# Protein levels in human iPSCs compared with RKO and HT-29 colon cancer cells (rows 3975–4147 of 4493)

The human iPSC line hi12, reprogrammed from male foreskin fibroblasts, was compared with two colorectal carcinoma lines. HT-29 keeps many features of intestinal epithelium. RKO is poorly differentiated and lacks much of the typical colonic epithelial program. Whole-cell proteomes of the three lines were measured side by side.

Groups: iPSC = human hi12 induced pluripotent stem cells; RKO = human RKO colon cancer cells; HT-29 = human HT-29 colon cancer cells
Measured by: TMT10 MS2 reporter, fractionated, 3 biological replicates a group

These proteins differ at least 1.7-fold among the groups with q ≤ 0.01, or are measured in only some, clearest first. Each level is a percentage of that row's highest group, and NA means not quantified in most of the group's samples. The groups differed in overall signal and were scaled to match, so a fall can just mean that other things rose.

| Gene name | Protein | iPSC | RKO | HT-29 |
| --- | --- | --- | --- | --- |
| USP37 | Ubiquitin carboxyl-terminal hydrolase 37 | 100 | 46 | 65 |
| GBF1 | Golgi-specific brefeldin A-resistance guanine nucleotide exchange factor 1 | 63 | 100 | 56 |
| SPATA20 | Spermatogenesis-associated protein 20 | 55 | 100 | 50 |
| UBE2G1 | Ubiquitin-conjugating enzyme E2 G1 | 100 | 57 | 52 |
| ATM | Serine-protein kinase ATM | 100 | 45 | 45 |
| STAG1 | Cohesin subunit SA-1 | 56 | 90 | 100 |
| SESN2 | Sestrin-2 | 78 | 100 | 50 |
| GIPC1 | PDZ domain-containing protein GIPC1 | 54 | 100 | 61 |
| DVL1P1/DVL1 | Putative segment polarity protein dishevelled homolog DVL1P1 | 59 | 42 | 100 |
| CDK6 | Cyclin-dependent kinase 6 | 57 | 100 | 84 |
| BECN1 | Beclin-1 | 73 | 56 | 100 |
| CHFR | E3 ubiquitin-protein ligase CHFR | 100 | 43 | 84 |
| TECR | Very-long-chain enoyl-CoA reductase | 82 | 100 | 56 |
| SERF1A | Small EDRK-rich factor 1 | 55 | 100 | 40 |
| GEMIN2 | Gem-associated protein 2 | 100 | 55 | 51 |
| CCNH | Cyclin-H | 100 | 48 | 91 |
| PLBD2 | Putative phospholipase B-like 2 | 100 | 87 | 52 |
| PAIP2 | Polyadenylate-binding protein-interacting protein 2 | 100 | 83 | 47 |
| POLR3B | DNA-directed RNA polymerase III subunit RPC2 | 100 | 57 | 62 |
| C8orf82 | UPF0598 protein C8orf82 | 46 | 100 | 60 |
| PCID2 | PCI domain-containing protein 2 | 54 | 100 | 58 |
| MRPL42 | Large ribosomal subunit protein mL42 | 58 | 100 | 42 |
| APOO | MICOS complex subunit MIC26 | 100 | 93 | 50 |
| DCP1B | mRNA-decapping enzyme 1B | 100 | 80 | 48 |
| DCP2 | m7GpppN-mRNA hydrolase | 100 | 45 | 90 |
| KCT2 | Keratinocyte-associated transmembrane protein 2 | 82 | 42 | 100 |
| NEK4 | Serine/threonine-protein kinase Nek4 | 88 | 100 | 57 |
| ERCC6 | DNA excision repair protein ERCC-6 | 52 | 100 | 41 |
| ERGIC2 | Endoplasmic reticulum-Golgi intermediate compartment protein 2 | 48 | 100 | 48 |
| LAMP1 | Lysosome-associated membrane glycoprotein 1 | 55 | 52 | 100 |
| CHD1L | Chromodomain-helicase-DNA-binding protein 1-like | 88 | 100 | 58 |
| DDX19A | ATP-dependent RNA helicase DDX19A | 75 | 100 | 56 |
| EMC6 | ER membrane protein complex subunit 6 | 57 | 41 | 100 |
| MCRS1 | Microspherule protein 1 | 100 | 81 | 48 |
| SH3D19 | SH3 domain-containing protein 19 | 100 | 50 | 98 |
| KLHDC4 | Kelch domain-containing protein 4 | 61 | 100 | 57 |
| PARP2 | Poly [ADP-ribose] polymerase 2 | 100 | 57 | 61 |
| FAR2 | Fatty acyl-CoA reductase 2 | 56 | 49 | 100 |
| SKP1 | S-phase kinase-associated protein 1 | 96 | 100 | 57 |
| R3HDM2 | R3H domain-containing protein 2 | 75 | 48 | 100 |
| MMTAG2 | Multiple myeloma tumor-associated protein 2 | 78 | 57 | 100 |
| ILVBL | 2-hydroxyacyl-CoA lyase 2 | 100 | 57 | 79 |
| GGNBP2 | Gametogenetin-binding protein 2 | 55 | 100 | 90 |
| MED31 | Mediator of RNA polymerase II transcription subunit 31 | 83 | 100 | 48 |
| PCIF1 | mRNA (2'-O-methyladenosine-N(6)-)-methyltransferase | 76 | 51 | 100 |
| COX5B | Cytochrome c oxidase subunit 5B, mitochondrial | 30 | 70 | 100 |
| SGF29 | SAGA-associated factor 29 | 100 | 52 | 76 |
| BCKDK | Branched-chain alpha-ketoacid dehydrogenase kinase | 79 | 100 | 50 |
| XPR1 | Solute carrier family 53 member 1 | 100 | 62 | 45 |
| SETD1B | Histone-lysine N-methyltransferase SETD1B | 58 | 38 | 100 |
| FAM3A | Protein FAM3A | 51 | 59 | 100 |
| SF3B4 | Splicing factor 3B subunit 4 | 99 | 100 | 52 |
| SLC25A4 | ADP/ATP translocase 1 | 87 | 100 | 49 |
| ERGIC1 | Endoplasmic reticulum-Golgi intermediate compartment protein 1 | 54 | 66 | 100 |
| OSBPL11 | Oxysterol-binding protein-related protein 11 | 79 | 100 | 56 |
| RMDN1 | Regulator of microtubule dynamics protein 1 | 59 | 100 | 57 |
| NDUFA4 | Cytochrome c oxidase subunit NDUFA4 | 53 | 100 | 61 |
| GDAP2 | Ganglioside-induced differentiation-associated protein 2 | 53 | 78 | 100 |
| TXNDC12 | Thioredoxin domain-containing protein 12 | 80 | 54 | 100 |
| VGF | Neurosecretory protein VGF | 75 | 100 | 43 |
| RAPH1 | Ras-associated and pleckstrin homology domains-containing protein 1 | 100 | 60 | 55 |
| MTBP | Mdm2-binding protein | 50 | 90 | 100 |
| LIMK2 | LIM domain kinase 2 | 100 | 49 | 51 |
| GTPBP3 | 5-taurinomethyluridine-[tRNA] synthase subunit GTPB3, mitochondrial | 63 | 100 | 47 |
| VPS37A | Vacuolar protein sorting-associated protein 37A | 100 | 61 | 47 |
| DLG5 | Disks large homolog 5 | 100 | 57 | 60 |
| MIOS | GATOR2 complex protein MIOS | 100 | 89 | 57 |
| DIP2C | Disco-interacting protein 2 homolog C | 100 | 47 | 43 |
| DHX34 | Probable ATP-dependent RNA helicase DHX34 | 100 | 54 | 75 |
| CLK2 | Dual specificity protein kinase CLK2 | 100 | 44 | 55 |
| PARL | Presenilin-associated rhomboid-like protein, mitochondrial | 66 | 100 | 48 |
| CACUL1 | CDK2-associated and cullin domain-containing protein 1 | 56 | 65 | 100 |
| WDR89 | WD repeat-containing protein 89 | 65 | 100 | 51 |
| CWC22 | Pre-mRNA-splicing factor CWC22 homolog | 92 | 100 | 58 |
| FBXL19 | F-box/LRR-repeat protein 19 | 100 | 71 | 53 |
| IPO7 | Importin-7 | 100 | 88 | 48 |
| NIT1 | Deaminated glutathione amidase | 100 | 64 | 56 |
| BCKDHA | 2-oxoisovalerate dehydrogenase subunit alpha, mitochondrial | 72 | 57 | 100 |
| PTPMT1 | Phosphatidylglycerophosphatase and protein-tyrosine phosphatase 1 | 44 | 100 | 47 |
| COQ6 | Coenzyme Q6, monooxygenase | 61 | 45 | 100 |
| ARHGAP42 | Rho GTPase-activating protein 42 | 100 | 53 | 81 |
| ELAVL1 | ELAV-like protein 1 | 100 | 89 | 55 |
| CRELD1 | Protein disulfide isomerase CRELD1 | 79 | 52 | 100 |
| IFRD2 | Interferon-related developmental regulator 2 | 64 | 100 | 40 |
| SDF2L1 | Stromal cell-derived factor 2-like protein 1 | 57 | 88 | 100 |
| KIDINS220 | Kinase D-interacting substrate of 220 kDa | 100 | 85 | 56 |
| FBXO7 | F-box only protein 7 | 62 | 100 | 48 |
| ELL | RNA polymerase II elongation factor ELL | 63 | 100 | 57 |
| FUT8 | Alpha-(1,6)-fucosyltransferase | 100 | 91 | 50 |
| ANKRD44 | Serine/threonine-protein phosphatase 6 regulatory ankyrin repeat subunit B | 40 | 100 | 44 |
| CARS2 | Probable cysteine--tRNA ligase, mitochondrial | 64 | 55 | 100 |
| FADD | FAS-associated death domain protein | 73 | 53 | 100 |
| ERCC8 | DNA excision repair protein ERCC-8 | 45 | 38 | 100 |
| MED8 | Mediator of RNA polymerase II transcription subunit 8 | 44 | 71 | 100 |
| AJUBA | LIM domain-containing protein ajuba | 57 | 47 | 100 |
| ORC5 | Origin recognition complex subunit 5 | 73 | 100 | 55 |
| WDR7 | WD repeat-containing protein 7 | 96 | 100 | 51 |
| PGRMC2 | Membrane-associated progesterone receptor component 2 | 100 | 55 | 96 |
| INTS10 | Integrator complex subunit 10 | 83 | 100 | 55 |
| CAPN5 | Calpain-5 | 100 | 54 | 79 |
| Mgu | Uroporphyrinogen-III synthase | 49 | 45 | 100 |
| GNPNAT1 | Glucosamine 6-phosphate N-acetyltransferase | 45 | 100 | 60 |
| MBD1 | Methyl-CpG-binding domain protein 1 | 64 | 100 | 53 |
| RAB11FIP2 | Rab11 family-interacting protein 2 | 60 | 30 | 100 |
| SMO | Protein smoothened | 100 | NA | 48 |
| LDLRAP1 | Low density lipoprotein receptor adapter protein 1 | 75 | 100 | 52 |
| ARF5 | ADP-ribosylation factor 5 | 61 | 100 | 52 |
| INTS4 | Integrator complex subunit 4 | 100 | 94 | 53 |
| TRAPPC6B | Trafficking protein particle complex subunit 6B | 100 | 61 | 45 |
| KMT2E | Inactive histone-lysine N-methyltransferase 2E | 47 | 36 | 100 |
| CTPS2 | CTP synthase 2 | 100 | 68 | 56 |
| PRKRIP1 | PRKR-interacting protein 1 | 55 | 87 | 100 |
| EMC3 | ER membrane protein complex subunit 3 | 100 | 83 | 45 |
| PHETA2 | Sesquipedalian-2 | 64 | 100 | 50 |
| CEP97 | Centrosomal protein of 97 kDa | 75 | 100 | 57 |
| MIEF1 | Mitochondrial dynamics protein MIEF1 | 78 | 100 | 56 |
| CRTC3 | CREB-regulated transcription coactivator 3 | 64 | 100 | 46 |
| SKA2 | Spindle and kinetochore-associated protein 2 | 100 | 55 | 73 |
| MARVELD2 | MARVEL domain-containing protein 2 | 64 | 54 | 100 |
| ZNFX1 | NFX1-type zinc finger-containing protein 1 | 56 | 82 | 100 |
| RPL37 | Large ribosomal subunit protein eL37 | 85 | 52 | 100 |
| DHRS7B | Dehydrogenase/reductase SDR family member 7B | 57 | 100 | 48 |
| PRXL2B | Prostamide/prostaglandin F synthase | 52 | 83 | 100 |
| LYPLA1 | Acyl-protein thioesterase 1 | 56 | 76 | 100 |
| MAPK7 | Mitogen-activated protein kinase 7 | 100 | 48 | 58 |
| IRF2BP2 | Interferon regulatory factor 2-binding protein 2 | 54 | 82 | 100 |
| SNX8 | Sorting nexin-8 | 50 | 80 | 100 |
| SRC | Proto-oncogene tyrosine-protein kinase Src | 56 | 79 | 100 |
| PKMYT1 | Membrane-associated tyrosine- and threonine-specific cdc2-inhibitory kinase | 55 | 100 | 77 |
| ZHX3 | Zinc fingers and homeoboxes protein 3 | 43 | 100 | 89 |
| AP4B1 | AP-4 complex subunit beta-1 | 51 | 63 | 100 |
| SEZ6L2 | Seizure 6-like protein 2 | 66 | 46 | 100 |
| DUSP12 | Dual specificity protein phosphatase 12 | 55 | 100 | 74 |
| PFDN4 | Prefoldin subunit 4 | 71 | 56 | 100 |
| NDFIP1 | NEDD4 family-interacting protein 1 | 46 | 100 | NA |
| OTULIN | Ubiquitin thioesterase otulin | 57 | 100 | 66 |
| ERI1 | 3'-5' exoribonuclease 1 | 65 | 100 | 52 |
| APP | Amyloid-beta precursor protein | 100 | 97 | 56 |
| NHP2 | H/ACA ribonucleoprotein complex subunit 2 | 62 | 100 | 55 |
| PTCD2 | Pentatricopeptide repeat-containing protein 2, mitochondrial | 61 | 100 | 40 |
| PPOX | Protoporphyrinogen oxidase | 100 | 57 | 57 |
| CEP72 | Centrosomal protein of 72 kDa | 75 | 54 | 100 |
| CLK3 | Dual specificity protein kinase CLK3 | 49 | 62 | 100 |
| PPP2R3B | Serine/threonine-protein phosphatase 2A regulatory subunit B'' subunit beta | 100 | 46 | 63 |
| POLR1C | DNA-directed RNA polymerases I and III subunit RPAC1 | 66 | 56 | 100 |
| ZNRD2 | Protein ZNRD2 | 49 | 86 | 100 |
| ARID4A | AT-rich interactive domain-containing protein 4A | 100 | 51 | 65 |
| PIK3CA | Phosphatidylinositol 4,5-bisphosphate 3-kinase catalytic subunit alpha isoform | 56 | 97 | 100 |
| VGLL4 | Transcription cofactor vestigial-like protein 4 | 100 | 48 | 89 |
| C2orf76 | UPF0538 protein C2orf76 | 74 | 100 | 47 |
| SCYL2 | SCY1-like protein 2 | 57 | 87 | 100 |
| R3HDM4 | R3H domain-containing protein 4 | 100 | 36 | 66 |
| UPRT | Uracil phosphoribosyltransferase homolog | 100 | 66 | 42 |
| GIT2 | ARF GTPase-activating protein GIT2 | 59 | 100 | 52 |
| RPS19 | Small ribosomal subunit protein eS19 | 66 | 56 | 100 |
| TMEM245 | Transmembrane protein 245 | 55 | 100 | 57 |
| KPNA4 | Importin subunit alpha-3 | 78 | 50 | 100 |
| PLEKHA3 | Pleckstrin homology domain-containing family A member 3 | 54 | 100 | 54 |
| GDE1 | Glycerophosphodiester phosphodiesterase 1 | 77 | 100 | 49 |
| TMED4 | Transmembrane emp24 domain-containing protein 4 | 66 | 55 | 100 |
| COQ8A | Atypical kinase COQ8A, mitochondrial | 100 | 53 | 62 |
| CHUK | Inhibitor of nuclear factor kappa-B kinase subunit alpha | 50 | 100 | 57 |
| IDH3G | Isocitrate dehydrogenase [NAD] subunit gamma, mitochondrial | 55 | 77 | 100 |
| GLB1 | Beta-galactosidase | 100 | 63 | 50 |
| GTF2A1 | Transcription initiation factor IIA subunit 1 | 100 | 91 | 51 |
| ZNF787 | Zinc finger protein 787 | 100 | 48 | 100 |
| EIF2B1 | Translation initiation factor eIF2B subunit alpha | 56 | 100 | 64 |
| YBEY | Endoribonuclease YbeY | 100 | 72 | 49 |
| KCTD5 | BTB/POZ domain-containing protein KCTD5 | 58 | 100 | 82 |
| VAT1 | Synaptic vesicle membrane protein VAT-1 homolog | 100 | 50 | 55 |
| WDR59 | GATOR2 complex protein WDR59 | 100 | 61 | 55 |
| CGGBP1 | CGG triplet repeat-binding protein 1 | 100 | 83 | 56 |
| FKRP | Ribitol 5-phosphate transferase FKRP | 100 | 49 | 62 |